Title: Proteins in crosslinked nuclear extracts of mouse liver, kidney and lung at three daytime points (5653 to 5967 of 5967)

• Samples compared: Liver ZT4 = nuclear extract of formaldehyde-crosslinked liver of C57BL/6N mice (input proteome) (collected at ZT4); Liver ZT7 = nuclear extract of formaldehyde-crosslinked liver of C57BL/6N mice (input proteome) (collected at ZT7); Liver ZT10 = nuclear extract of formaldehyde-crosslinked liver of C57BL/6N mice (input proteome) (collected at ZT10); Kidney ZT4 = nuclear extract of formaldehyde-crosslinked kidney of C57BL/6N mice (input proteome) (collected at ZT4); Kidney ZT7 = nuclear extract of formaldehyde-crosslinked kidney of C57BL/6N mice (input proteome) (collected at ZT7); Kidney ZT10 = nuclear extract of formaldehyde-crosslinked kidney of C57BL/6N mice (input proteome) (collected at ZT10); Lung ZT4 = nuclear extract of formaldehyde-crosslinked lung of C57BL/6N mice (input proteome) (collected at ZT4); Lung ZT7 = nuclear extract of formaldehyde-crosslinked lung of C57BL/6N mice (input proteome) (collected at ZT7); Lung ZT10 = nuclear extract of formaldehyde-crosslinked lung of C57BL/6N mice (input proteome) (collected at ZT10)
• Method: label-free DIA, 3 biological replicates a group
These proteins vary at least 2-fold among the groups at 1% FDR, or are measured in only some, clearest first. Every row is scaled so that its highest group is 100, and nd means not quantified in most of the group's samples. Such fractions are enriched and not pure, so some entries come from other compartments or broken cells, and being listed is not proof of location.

gene,protein,Liver ZT4,Liver ZT7,Liver ZT10,Kidney ZT4,Kidney ZT7,Kidney ZT10,Lung ZT4,Lung ZT7,Lung ZT10
Adh7,All-trans-retinol dehydrogenase [NAD(+)] ADH7,nd,nd,nd,nd,nd,nd,100,85,56
Gemin2,Gem-associated protein 2,100,91,67,81,89,53,58,49,52
Thoc6,THO complex subunit 6 homolog,64,100,61,62,57,68,47,47,54
Spic,Transcription factor Spi-C,nd,nd,nd,nd,nd,nd,64,76,100
Pde1a,"Dual specificity calcium/calmodulin-dependent 3',5'-cyclic nucleotide phosphodiesterase 1A",nd,nd,nd,nd,39,100,nd,nd,nd
Bcl10,B-cell lymphoma/leukemia 10,67,nd,41,95,90,53,100,49,75
Ppcdc,Phosphopantothenoylcysteine decarboxylase,nd,nd,nd,100,94,47,65,nd,nd
Dock11,Dedicator of cytokinesis protein 11,nd,nd,nd,nd,nd,47,99,91,100
Bcap31,B-cell receptor-associated protein 31,59,43,100,68,45,66,74,97,72
Matn2,Matrilin-2,nd,nd,nd,93,100,71,41,nd,nd
Atf7,Cyclic AMP-dependent transcription factor ATF-7,nd,nd,nd,nd,nd,nd,49,84,100
Svs6,Seminal vesicle secretory protein 6,nd,89,64,40,100,nd,nd,nd,nd
Med1,Mediator of RNA polymerase II transcription subunit 1,80,100,56,79,78,60,48,53,61
Kdm1a,Lysine-specific histone demethylase 1A,79,91,53,46,65,87,84,73,100
Khdc4,KH homology domain-containing protein 4,100,89,66,92,92,45,62,62,58
Ptges3,Prostaglandin E synthase 3,45,50,45,100,76,37,84,82,43
Urgcp,Up-regulator of cell proliferation,56,86,100,62,56,79,51,37,40
Arfgef3,Brefeldin A-inhibited guanine nucleotide-exchange protein 3,nd,nd,100,nd,nd,43,71,65,98
Rbm4,RNA-binding protein 4,100,100,81,74,88,nd,nd,48,nd
Fdx2,"Ferredoxin-2, mitochondrial",80,nd,84,100,76,37,nd,nd,44
Bltp1,Bridge-like lipid transfer protein family member 1,38,51,69,43,89,100,75,68,97
Tra2a,Transformer-2 protein homolog alpha,58,65,41,100,86,70,67,66,51
Marchf6,E3 ubiquitin-protein ligase MARCHF6,53,100,89,nd,nd,43,nd,nd,nd
Pcnp,PEST proteolytic signal-containing nuclear protein,60,53,53,100,84,40,77,80,47
Ddx50,ATP-dependent RNA helicase DDX50,100,99,78,61,87,89,46,39,79
Psmd5,26S proteasome non-ATPase regulatory subunit 5,66,84,100,43,64,76,62,64,64
Mafk,Transcription factor MafK,80,85,43,100,76,42,77,84,76
Sh3glb2,Endophilin-B2,54,45,46,79,68,50,100,96,90
Canx,Calnexin,100,45,72,70,47,46,68,72,54
Ehmt1,Histone-lysine N-methyltransferase EHMT1,98,100,59,38,53,59,57,51,69
Afap1,Actin filament-associated protein 1,nd,nd,nd,55,85,50,96,80,100
Lsm14a,Protein LSM14 homolog A,62,76,52,100,78,45,81,76,95
Cyp8b1,7-alpha-hydroxycholest-4-en-3-one 12-alpha-hydroxylase,43,100,79,nd,nd,nd,nd,nd,nd
Cyp2c70,Cytochrome P450 2C70,50,60,100,nd,nd,nd,nd,nd,nd
Ube2z,Ubiquitin-conjugating enzyme E2 Z,43,43,70,93,98,51,86,100,56
Saa2,Serum amyloid A-2 protein,nd,nd,nd,100,nd,nd,18,nd,nd
Tmigd1,Transmembrane and immunoglobulin domain-containing protein 1,nd,nd,nd,43,42,100,nd,nd,nd
Fubp3,Far upstream element (FUSE) binding protein 3,98,100,61,88,96,49,59,62,70
Smarcc1,SWI/SNF complex subunit SMARCC1,100,94,45,79,100,63,100,59,62
Zfp36l1,mRNA decay activator protein ZFP36L1,74,93,100,100,74,42,83,82,41
Tulp3,Tubby-related protein 3,nd,nd,nd,78,100,84,53,42,45
Eftud2,116 kDa U5 small nuclear ribonucleoprotein component,85,100,65,42,60,60,53,43,67
Ptprcap,Protein tyrosine phosphatase receptor type C-associated protein,nd,nd,nd,nd,nd,nd,100,73,40
Srsf2,Serine/arginine-rich splicing factor 2,99,68,55,98,100,52,47,49,50
Xrn1,5'-3' exoribonuclease 1,59,100,76,38,43,60,74,77,96
Pfdn4,"Isoform of Q3UWL8, Prefoldin subunit 4",53,39,38,100,80,53,67,95,78
Ahsa1,Activator of 90 kDa heat shock protein ATPase homolog 1,66,61,100,56,71,38,74,64,46
Mmp8,Neutrophil collagenase,nd,nd,nd,nd,nd,nd,100,94,49
Tada3,Transcriptional adapter 3,93,98,60,100,100,73,55,56,46
Fhip1a,FHF complex subunit HOOK-interacting protein 1A,nd,nd,nd,nd,39,100,72,68,nd
Calml4,Calmodulin-like protein 4,nd,nd,nd,100,77,59,nd,nd,nd
Exosc9,Exosome complex component RRP45,100,91,79,40,53,64,44,42,63
Ngly1,Peptide-N(4)-(N-acetyl-beta-glucosaminyl)asparagine amidase,63,73,100,64,69,90,50,40,55
Nudt21,Cleavage and polyadenylation specificity factor subunit 5,77,100,39,79,67,44,49,58,48
Tradd,Tumor necrosis factor receptor type 1-associated DEATH domain protein,95,100,93,70,77,48,86,86,72
Naga,Alpha-N-acetylgalactosaminidase,66,50,65,81,77,100,60,64,60
Mdc1,Mediator of DNA damage checkpoint protein 1,100,65,57,59,84,42,61,45,78
Camkk2,Calcium/calmodulin-dependent protein kinase kinase 2,nd,nd,64,nd,41,49,99,100,nd
Sympk,Symplekin,66,100,46,51,71,75,46,45,52
Rad50,DNA repair protein RAD50,100,84,76,42,61,87,51,42,82
Usp19,Ubiquitin carboxyl-terminal hydrolase 19,82,80,100,65,57,75,52,42,52
Tbc1d10b,TBC1 domain family member 10B,49,71,45,63,52,56,85,67,100
Cfl2,Cofilin-2,56,53,54,87,67,47,100,98,52
Znf143,Zinc finger protein 143,41,55,40,100,80,45,67,80,57
Spon2,Spondin-2,nd,nd,nd,40,nd,nd,100,100,48
Znf691,Zinc finger protein 691,71,87,40,100,85,52,nd,nd,nd
F12,Coagulation factor XII,42,63,43,87,47,49,99,100,74
Msmo1,Methylsterol monooxygenase 1,54,74,100,nd,nd,nd,nd,nd,nd
Polb,DNA polymerase beta,86,89,56,100,88,67,50,48,52
Cebpg,CCAAT/enhancer-binding protein gamma,100,58,92,41,nd,nd,nd,nd,nd
Daxx,Death domain-associated protein 6,100,85,64,nd,84,75,61,40,76
Mat2b,Methionine adenosyltransferase 2 subunit beta,78,65,93,89,70,100,59,90,48
Mzt2,Mitotic-spindle organizing protein 2,78,59,82,nd,43,nd,100,70,nd
Ccnk,Cyclin-K,89,100,65,46,47,58,54,55,72
Bmper,BMP-binding endothelial regulator protein,nd,nd,nd,nd,nd,nd,69,45,100
Prrc2a,Protein PRRC2A,96,100,73,96,99,46,67,66,87
Tdo2,"Tryptophan 2,3-dioxygenase",38,100,87,nd,nd,nd,nd,nd,nd
Yrdc,Threonylcarbamoyl-AMP synthase,nd,nd,91,74,100,44,76,55,nd
Mesd,LRP chaperone MESD,68,45,65,67,48,65,65,100,61
Slc22a1,Solute carrier family 22 member 1,45,87,78,43,65,100,nd,nd,nd
Chd3,DNA helicase,41,43,nd,54,100,60,53,41,51
Prpf19,Pre-mRNA-processing factor 19,74,100,61,41,56,59,47,43,57
Kctd21,BTB/POZ domain-containing protein KCTD21,43,100,50,40,40,91,46,54,48
Aqp2,Aquaporin-2,nd,nd,nd,100,84,43,nd,nd,nd
Gps1,COP9 signalosome complex subunit 1,44,52,99,48,81,100,94,79,80
Plpp6,Polyisoprenoid diphosphate/phosphate phosphohydrolase PLPP6,nd,48,48,nd,nd,100,nd,59,50
Naxd,ATP-dependent (S)-NAD(P)H-hydrate dehydratase,62,44,46,100,64,70,67,70,51
Ppih,Peptidyl-prolyl cis-trans isomerase H,100,100,64,74,65,44,67,65,61
Ranbp9,Ran-binding protein 9,42,58,52,80,57,62,100,93,89
Pbrm1,Protein polybromo-1,68,82,51,47,64,77,78,62,100
Unc45b,Protein unc-45 homolog B,nd,nd,nd,nd,nd,nd,100,nd,40
Med15,Mediator of RNA polymerase II transcription subunit 15,63,100,50,64,63,80,45,43,53
Thap4,Peroxynitrite isomerase THAP4,nd,nd,nd,100,63,42,nd,nd,nd
Myd88,Myeloid differentiation primary response protein MyD88,61,64,95,43,53,73,100,96,89
Ctps2,CTP synthase 2,nd,nd,46,55,51,100,78,79,73
Rtp4,Receptor-transporting protein 4,74,100,63,nd,nd,nd,43,44,51
Chmp7,Charged multivesicular body protein 7,44,89,77,100,81,76,62,54,58
Phlda1,Pleckstrin homology-like domain family A member 1,49,100,83,nd,nd,nd,nd,nd,nd
Brd7,Bromodomain-containing protein 7,85,89,40,72,96,58,80,75,100
Uvrag,UV radiation resistance-associated protein,42,42,60,78,87,77,99,100,79
Psmd3,26S proteasome non-ATPase regulatory subunit 3,50,73,89,43,52,100,54,66,49
Rps27a,Ubiquitin-ribosomal protein eS31 fusion protein,70,100,53,68,48,57,47,55,69
Ppp1r8,Nuclear inhibitor of protein phosphatase 1,61,100,50,54,53,53,45,48,62
H3c1,Histone H3.1,57,84,43,56,56,88,72,55,100
Arcn1,Coatomer subunit delta,64,74,100,43,52,84,46,43,47
Stub1,E3 ubiquitin-protein ligase CHIP,51,74,46,100,91,61,91,85,87
Faf1,FAS-associated factor 1,44,41,76,56,70,100,54,49,43
Smchd1,Structural maintenance of chromosomes flexible hinge domain-containing protein 1,82,74,67,44,70,92,81,78,100
Capn7,Calpain-7,64,73,99,59,59,100,56,49,52
Cwh43,PGAP2-interacting protein,nd,nd,nd,44,49,100,nd,nd,nd
Mcm3ap,Germinal-center associated nuclear protein,89,100,61,72,70,71,42,42,63
Tbx4,T-box transcription factor TBX4,nd,nd,nd,nd,nd,nd,47,87,100
Fam241b,Protein FAM241B,66,43,49,100,52,88,64,99,60
Eps15l1,Epidermal growth factor receptor substrate 15-like 1,74,74,47,77,78,48,82,81,100
Gck,Hexokinase-4,80,70,100,nd,nd,nd,nd,nd,nd
Lmbrd1,Lysosomal cobalamin transport escort protein LMBD1,nd,nd,nd,48,41,nd,77,100,56
St3gal1,"CMP-N-acetylneuraminate-beta-galactosamide-alpha-2,3-sialyltransferase 1",53,100,82,nd,nd,nd,43,52,nd
Ruvbl2,RuvB-like 2,71,86,66,49,64,74,88,84,100
Baiap2,BAR/IMD domain-containing adapter protein 2,72,100,47,85,55,48,49,44,51
Tec,Tyrosine-protein kinase Tec,92,84,100,nd,nd,45,nd,nd,nd
Ep400,E1A-binding protein p400,100,73,46,52,62,48,61,46,72
Gprc5a,Retinoic acid-induced protein 3,nd,nd,nd,nd,nd,nd,72,100,83
Kctd20,BTB/POZ domain-containing protein KCTD20,100,98,88,44,58,nd,nd,nd,nd
Dennd10,DENN domain-containing protein 10,50,75,67,47,61,100,41,42,43
Sdf4,45 kDa calcium-binding protein,100,48,81,78,50,64,51,58,41
Ntpcr,Cancer-related nucleoside-triphosphatase homolog,88,89,52,100,94,56,52,63,43
Mbnl1,Muscleblind-like protein 1,82,100,65,66,66,48,87,87,95
Tor2a,Torsin-2A,100,66,65,68,45,80,57,79,72
Hltf,Helicase-like transcription factor,43,64,59,50,56,100,63,43,57
Ddx23,RNA helicase,100,97,70,57,72,73,47,45,68
Nup107,Nuclear pore complex protein Nup107,83,100,55,54,76,74,57,49,64
Wdr5,WD repeat-containing protein 5,58,74,53,73,56,100,54,48,55
Psmd6,26S proteasome non-ATPase regulatory subunit 6,50,82,93,42,51,100,62,73,60
Cyp2c37,Cytochrome P450 2C37,77,55,100,nd,nd,nd,nd,nd,nd
Itih1,Inter-alpha-trypsin inhibitor heavy chain H1,52,64,57,100,73,75,51,53,49
Ppia,Peptidyl-prolyl cis-trans isomerase A,77,42,75,99,51,59,70,100,45
Ubr4,E3 ubiquitin-protein ligase UBR4,65,87,100,45,54,88,74,73,90
Cby1,Protein chibby homolog 1,nd,nd,nd,63,48,nd,89,86,100
Rprd1b,Regulation of nuclear pre-mRNA domain-containing protein 1B,68,78,44,100,76,54,69,79,67
Cdkal1,Threonylcarbamoyladenosine tRNA methylthiotransferase,81,93,92,60,50,100,43,nd,nd
Iws1,Protein IWS1 homolog,61,100,42,68,90,46,44,49,64
Spag6,Sperm-associated antigen 6,nd,nd,nd,nd,nd,nd,98,46,100
Vta1,Vacuolar protein sorting-associated protein VTA1 homolog,48,83,66,84,81,76,98,100,84
Coa5,Cytochrome c oxidase assembly factor 5,nd,nd,49,100,95,71,nd,nd,nd
Anapc7,Anaphase-promoting complex subunit 7,58,74,63,74,65,100,52,48,51
Kifap3,Kinesin-associated protein 3,nd,nd,61,43,49,99,74,86,100
Akap8l,A-kinase anchor protein 8-like,60,70,100,71,99,43,53,59,56
Znfx1,NFX1-type zinc finger-containing protein 1,70,100,93,45,56,68,53,51,73
Sowahc,Ankyrin repeat domain-containing protein SOWAHC,55,71,49,90,83,75,91,100,84
Erlec1,Endoplasmic reticulum lectin 1,91,55,100,62,46,57,75,82,69
Stx16,Syntaxin-16,58,54,44,100,74,54,79,76,73
Nhej1,Non-homologous end-joining factor 1,48,46,53,79,100,84,56,46,49
Bcl2l1,Bcl-2-like protein 1,nd,nd,nd,50,53,nd,68,100,47
Baiap2l2,BAR/IMD domain-containing adapter protein 2-like 2,nd,nd,nd,100,84,55,46,nd,nd
Rbck1,RanBP-type and C3HC4-type zinc finger-containing protein 1,75,69,66,48,48,55,98,88,100
Nfkbia,NF-kappa-B inhibitor alpha,nd,nd,nd,nd,nd,nd,84,100,46
Mettl27,"Isoform of Q8BGM4, Methyltransferase like 27",47,47,82,81,100,77,58,57,nd
Wdr70,WD repeat-containing protein 70,76,100,45,49,44,83,51,59,69
Scamp3,Secretory carrier-associated membrane protein 3,45,54,76,56,58,100,78,90,77
Phf2,Lysine-specific demethylase PHF2,98,56,43,49,61,85,72,60,100
Babam2,BRISC and BRCA1-A complex member 2,45,57,79,49,68,100,58,60,52
Sugp1,SURP and G-patch domain-containing protein 1,89,95,78,81,100,55,50,45,53
Dact3,Dapper homolog 3,nd,nd,nd,nd,50,65,95,93,100
Usp25,Ubiquitin carboxyl-terminal hydrolase 25,49,51,68,44,51,70,87,100,82
Hnrnph1,Heterogeneous nuclear ribonucleoprotein H,91,100,44,98,95,54,63,68,67
Bnip3l,BCL2/adenovirus E1B 19 kDa protein-interacting protein 3-like,100,44,72,82,49,62,85,83,75
Pi4k2a,Phosphatidylinositol 4-kinase type 2-alpha,56,61,66,66,46,100,66,59,52
Dbp,D site-binding protein,35,33,63,nd,54,91,nd,nd,100
Rnf114,E3 ubiquitin-protein ligase RNF114,69,100,73,76,58,48,65,60,46
Raver1,Ribonucleoprotein PTB-binding 1,88,79,45,94,100,63,72,72,89
Nelfa,Negative elongation factor A,100,97,48,92,94,66,64,51,65
Dgcr8,Microprocessor complex subunit DGCR8,97,79,56,75,100,86,57,43,54
N4bp2,NEDD4 binding protein 2,73,90,100,nd,nd,nd,47,48,nd
Ptpn23,Tyrosine-protein phosphatase non-receptor type 23,49,54,64,74,84,100,61,58,77
Rsf1,Remodeling and spacing factor 1,85,73,50,72,100,55,72,51,66
Arl5a,ADP-ribosylation factor-like protein 5A,44,65,96,nd,nd,nd,82,100,61
Washc2,WASH complex subunit 2,64,66,44,100,95,47,54,56,63
Cfhr4,Complement factor H-related 4,62,90,100,73,85,48,63,51,70
Pdcd6,Programmed cell death protein 6,89,100,78,94,69,59,68,84,49
Csnk1e,Casein kinase I isoform epsilon,nd,nd,nd,nd,nd,nd,64,67,100
Bcl2l13,Bcl-2-like protein 13,81,55,100,79,91,78,44,58,57
Cyp2c38,Cytochrome P450 2C38,45,23,100,nd,nd,nd,nd,nd,nd
Tnrc18,Trinucleotide repeat-containing gene 18 protein,64,48,66,nd,nd,nd,50,60,100
Scap,Sterol regulatory element-binding protein cleavage-activating protein,42,80,100,nd,34,63,59,nd,nd
Zfyve26,Zinc finger FYVE domain-containing protein 26,91,100,99,50,61,77,65,46,58
Ipo7,Importin-7,86,100,95,49,73,73,87,73,79
Pdzk1ip1,PDZK1-interacting protein 1,nd,nd,nd,92,100,71,nd,nd,nd
Ddr1,Epithelial discoidin domain-containing receptor 1,nd,nd,nd,44,71,78,100,54,47
Snx2,Sorting nexin-2,57,48,57,100,82,71,61,68,53
Irak4,Interleukin-1 receptor-associated kinase 4,83,68,79,45,46,77,66,89,100
Tcf7l2,Transcription factor 7-like 2,78,89,nd,73,58,100,54,45,72
Rapgef2,Rap guanine nucleotide exchange factor 2,nd,nd,nd,nd,50,nd,68,72,100
Lsm6,U6 snRNA-associated Sm-like protein LSm6,100,86,46,82,74,48,48,48,51
Exosc10,Exosome complex component 10,90,100,72,53,63,53,52,44,70
Napg,Gamma-soluble NSF attachment protein,51,45,44,100,68,61,81,80,63
Uso1,General vesicular transport factor p115,76,57,100,53,69,62,54,51,48
Msln,Mesothelin,nd,nd,nd,nd,nd,nd,100,95,46
Tgfb1,Transforming growth factor beta-1 proprotein,nd,nd,nd,nd,nd,nd,69,100,85
Sftpc,Surfactant protein C,nd,nd,nd,nd,nd,nd,60,100,62
Ppil1,Peptidyl-prolyl cis-trans isomerase-like 1,58,82,59,100,83,48,81,77,68
Pds5a,Sister chromatid cohesion protein PDS5 homolog A,100,92,80,47,60,70,71,63,100
Lats2,Serine/threonine-protein kinase LATS2,nd,nd,nd,58,nd,46,69,71,100
Osbpl5,Oxysterol-binding protein-related protein 5,nd,58,47,81,86,56,78,96,100
Appl2,DCC-interacting protein 13-beta,63,47,68,55,62,77,86,91,100
Eif4h,Eukaryotic translation initiation factor 4H,98,69,95,94,76,45,100,96,68
Tnnc1,"Troponin C, slow skeletal and cardiac muscles",nd,nd,nd,nd,nd,nd,100,33,62
Emc6,ER membrane protein complex subunit 6,68,89,84,63,46,100,50,52,58
Reck,Reversion-inducing cysteine-rich protein with Kazal motifs,nd,nd,nd,39,84,nd,74,100,84
Apip,Methylthioribulose-1-phosphate dehydratase,53,46,100,46,51,68,57,78,60
Dgkg,Diacylglycerol kinase gamma,nd,nd,nd,nd,nd,nd,53,48,100
Thoc2,THO complex subunit 2,89,100,100,50,66,78,54,49,75
Rpp40,Ribonuclease P protein subunit p40,73,79,100,nd,55,92,81,47,62
Thbs3,Thrombospondin-3,nd,nd,nd,nd,nd,nd,76,70,100
Eif3k,Eukaryotic translation initiation factor 3 subunit K,68,100,75,57,70,48,68,72,56
Abcf2,ATP-binding cassette sub-family F member 2,76,100,92,48,55,64,56,51,64
Tnpo3,Transportin-3,63,98,87,47,59,100,47,62,62
Scfd2,Sec1 family domain-containing protein 2,68,79,100,46,49,59,66,64,79
Ndst1,Bifunctional heparan sulfate N-deacetylase/N-sulfotransferase 1,52,72,68,nd,nd,47,87,100,64
Rdh16,Retinol dehydrogenase 16,50,42,88,39,34,100,nd,nd,nd
R3hdm1,R3H domain containing 1,74,100,56,90,78,48,55,48,66
Erbb2,Receptor tyrosine-protein kinase erbB-2,nd,nd,nd,77,52,100,51,61,64
Cdhr2,Cadherin-related family member 2,nd,nd,nd,100,77,47,nd,nd,nd
Txlna,Alpha-taxilin,65,83,60,77,90,48,79,89,100
Wdr72,WD repeat-containing protein 72,nd,nd,nd,48,53,100,nd,nd,nd
Pogz,Pogo transposable element with ZNF domain,81,79,48,77,88,100,67,63,84
Nckap1l,Nck-associated protein 1-like,54,58,45,nd,nd,100,79,50,64
Tex264,Testis-expressed protein 264 homolog,59,58,93,100,64,91,77,64,50
Urad,2-oxo-4-hydroxy-4-carboxy-5-ureidoimidazoline decarboxylase,67,75,100,nd,nd,nd,nd,nd,nd
Gcnt1,"Beta-1,3-galactosyl-O-glycosyl-glycoprotein beta-1,6-N-acetylglucosaminyltransferase",nd,nd,nd,54,54,100,nd,nd,nd
Sh3bgrl3,SH3 domain-binding glutamic acid-rich-like protein 3,nd,nd,nd,58,69,nd,72,100,94
Atp11a,Phospholipid-transporting ATPase IH,29,nd,nd,60,65,100,51,51,58
Oasl1,2'-5'-oligoadenylate synthase-like protein 1,64,87,100,nd,nd,nd,nd,nd,nd
Ccsap,"Centriole, cilia and spindle-associated protein",nd,nd,nd,nd,50,nd,99,nd,100
Cops6,COP9 signalosome complex subunit 6,50,59,92,52,73,100,71,77,56
Flrt3,Leucine-rich repeat transmembrane protein FLRT3,nd,nd,nd,nd,nd,nd,94,100,71
Myl7,"Myosin regulatory light chain 2, atrial isoform",nd,nd,nd,nd,nd,nd,100,37,65
Cyp4f15,"Isoform of Q99N18, Cyp4f15 protein",73,72,100,nd,nd,nd,38,nd,nd
Slc35a3,"Isoform of Q8R1T4, Solute carrier family 35 (UDP-N-acetylglucosamine (UDP-GlcNAc) transporter), member 3",59,100,85,37,42,40,nd,nd,nd
Nox4,NADPH oxidase 4,52,66,nd,69,72,100,47,47,69
Cers6,Ceramide synthase 6,35,nd,46,nd,nd,100,nd,nd,nd
Cep250,Centrosome-associated protein CEP250,42,43,nd,nd,87,43,72,nd,100
Slpi,Antileukoproteinase,nd,nd,nd,nd,nd,nd,100,69,74
Kl,Klotho,nd,nd,nd,59,67,100,nd,nd,nd
Unc13d,Protein unc-13 homolog D,nd,nd,nd,nd,nd,nd,71,89,100
Apol9b,Apolipoprotein L 9b,78,100,73,nd,nd,nd,nd,nd,nd
Cyp2c55,Cytochrome P450 2C55,71,40,100,nd,nd,nd,nd,nd,nd
Cyp2b13,Cytochrome P450,62,25,100,nd,nd,nd,nd,nd,nd
Lrrc23,Leucine-rich repeat-containing protein 23,nd,nd,nd,nd,nd,nd,100,64,39
Trim34a,E3 ubiquitin-protein ligase TRIM34A,85,100,86,nd,nd,nd,62,68,99
Slc12a1,Solute carrier family 12 member 1,nd,nd,nd,54,57,100,nd,nd,nd
Acot12,Acetyl-coenzyme A thioesterase,67,66,100,51,77,87,nd,nd,nd
Stx11,Syntaxin-11,nd,nd,nd,nd,nd,nd,81,81,100
Gm4756,Predicted gene 4756,49,35,100,nd,nd,nd,nd,nd,nd
Nat8f1,"Isoform of Q9JIZ0, N-acetyltransferase 8 (GCN5-related) family member 1",51,68,100,45,49,91,nd,nd,nd
Nkrf,NF-kappa-B-repressing factor,100,89,nd,nd,30,nd,30,nd,nd
Dpysl5,Dihydropyrimidinase-related protein 5,85,nd,nd,46,nd,47,82,100,87
Clec4f,C-type lectin domain family 4 member F,79,100,52,nd,nd,nd,nd,nd,nd
Epyc,Epiphycan,71,100,81,nd,95,nd,68,51,52
Bbox1,Gamma-butyrobetaine dioxygenase,83,88,100,nd,nd,nd,nd,nd,nd
Ces2a,Pyrethroid hydrolase Ces2a,62,70,100,nd,nd,nd,nd,nd,nd
Cyp2j5,Cytochrome P450 2J5,43,70,100,59,60,96,nd,nd,nd
Bsnd,Barttin,nd,nd,nd,100,82,61,nd,nd,nd
Adh4,All-trans-retinol dehydrogenase [NAD(+)] ADH4,40,70,100,nd,nd,nd,nd,nd,nd
Etnk2,Ethanolamine kinase 2,51,50,100,nd,nd,nd,nd,nd,nd
Fxyd2,Sodium/potassium-transporting ATPase subunit gamma,nd,nd,nd,96,100,63,nd,nd,nd
Lix1l,LIX1-like protein,nd,nd,nd,nd,nd,48,73,92,100
Ush1c,Harmonin,nd,nd,nd,63,64,100,nd,nd,nd
Wdfy4,WD repeat- and FYVE domain-containing protein 4,nd,nd,nd,nd,nd,nd,74,80,100
Slc6a14,Sodium- and chloride-dependent neutral and basic amino acid transporter B(0+),nd,nd,nd,nd,nd,nd,100,89,57
Sftpd,Pulmonary surfactant-associated protein D,nd,nd,nd,nd,nd,nd,86,100,48
Ren1,Renin-1,nd,nd,nd,85,63,100,nd,nd,nd
Trim7,E3 ubiquitin-protein ligase TRIM7,nd,80,nd,100,49,72,nd,nd,44
Emp2,Epithelial membrane protein 2,nd,nd,nd,nd,nd,68,100,61,74
Slco1a4,Solute carrier organic anion transporter family member 1A4,56,43,100,nd,nd,nd,nd,nd,nd
Nat8,N-acetyltransferase 8,nd,42,nd,100,91,94,nd,nd,nd
Sec16b,Protein transport protein Sec16B,89,86,100,nd,nd,nd,nd,nd,nd
Nags,"N-acetylglutamate synthase, mitochondrial",68,46,100,nd,nd,nd,nd,nd,nd
R3hcc1l,Coiled-coil domain-containing protein R3HCC1L,100,70,73,74,82,50,nd,70,58
Cyp2c67,"Cytochrome P450, family 2, subfamily c, polypeptide 67",49,68,100,nd,nd,nd,nd,nd,nd
Rai1,Retinoic acid-induced protein 1,49,55,nd,64,76,45,100,50,56
Cltrn,Collectrin,nd,nd,nd,64,62,100,nd,nd,nd
Lrrc1,Leucine-rich repeat-containing protein 1,nd,nd,nd,79,81,66,73,95,100
Ugt1a9,UDP-glucuronosyltransferase 1A9,58,100,76,nd,nd,nd,nd,nd,nd
Aqp5,Aquaporin-5,nd,nd,nd,nd,nd,nd,86,100,88
Rpgrip1l,Protein fantom,nd,nd,nd,nd,nd,nd,86,63,100
Myo15b,Myosin XVB,nd,nd,nd,100,68,87,nd,nd,nd
Rgs18,Regulator of G-protein signaling 18,nd,nd,nd,nd,nd,nd,65,100,100
Esrra,Steroid hormone receptor ERR1,77,100,59,63,63,nd,nd,nd,nd
Hsd3b5,NADPH-dependent 3-keto-steroid reductase Hsd3b5,nd,100,62,nd,nd,nd,nd,nd,nd
Chi3l1,Chitinase-3-like protein 1,nd,nd,83,nd,nd,nd,50,100,51
Ramp2,Receptor activity-modifying protein 2,nd,nd,nd,nd,nd,nd,99,100,68
Akap5,A-kinase anchor protein 5,nd,nd,nd,nd,nd,nd,90,100,87
Ca12,Carbonic anhydrase 12,nd,nd,nd,100,99,69,nd,nd,nd
Adcy4,Adenylate cyclase type 4,nd,100,nd,nd,nd,nd,55,59,82
Asb9,Ankyrin repeat and SOCS box protein 9,nd,nd,nd,81,84,100,nd,nd,nd
Mep1b,Meprin A subunit beta,nd,nd,nd,86,100,74,nd,nd,nd
Hsd17b6,17-beta-hydroxysteroid dehydrogenase type 6,74,57,100,nd,nd,nd,nd,nd,nd
Ugt2b35,UDP-glucuronosyltransferase,79,95,100,nd,nd,nd,nd,nd,nd
Tfr2,Transferrin receptor protein 2,79,100,82,nd,nd,nd,nd,nd,nd
Cyp3a44,Cytochrome P450 3A,92,55,100,nd,nd,nd,nd,nd,nd
Gimd1,GTPase IMAP family member GIMD1,100,90,62,nd,nd,nd,nd,nd,nd
Nkx2-1,Homeobox protein Nkx-2.1,nd,nd,nd,nd,100,nd,81,65,70
Gfra1,GDNF family receptor alpha-1,72,83,100,nd,nd,nd,nd,nd,nd
Amn,Protein amnionless,nd,nd,nd,100,77,92,nd,nd,nd
Abcg8,ATP-binding cassette sub-family G member 8,61,72,100,nd,nd,nd,nd,nd,nd
Rdh16f1,"Rdh16f1 readthrough, RDH16 family member 1",91,63,100,nd,nd,nd,nd,nd,nd
Ltbp2,Latent-transforming growth factor beta-binding protein 2,nd,nd,nd,nd,nd,nd,80,75,100
Soat2,Sterol O-acyltransferase 2,74,100,76,nd,nd,nd,nd,nd,nd
Nod1,Nucleotide-binding oligomerization domain-containing protein 1,nd,nd,nd,nd,nd,nd,78,74,100
Cyp2c50,Cytochrome P450 2C50,70,71,100,nd,nd,nd,nd,nd,nd
Asgr2,Asialoglycoprotein receptor 2,100,87,72,nd,nd,nd,nd,nd,nd
Asgr1,Asialoglycoprotein receptor 1,100,88,80,nd,nd,nd,nd,nd,nd
Hao1,2-Hydroxyacid oxidase 1,90,100,77,nd,nd,nd,nd,nd,nd
Acvrl1,Activin receptor type-1-like,nd,nd,nd,nd,nd,nd,79,89,100
Cldn18,Claudin-18,nd,nd,nd,nd,nd,nd,100,98,87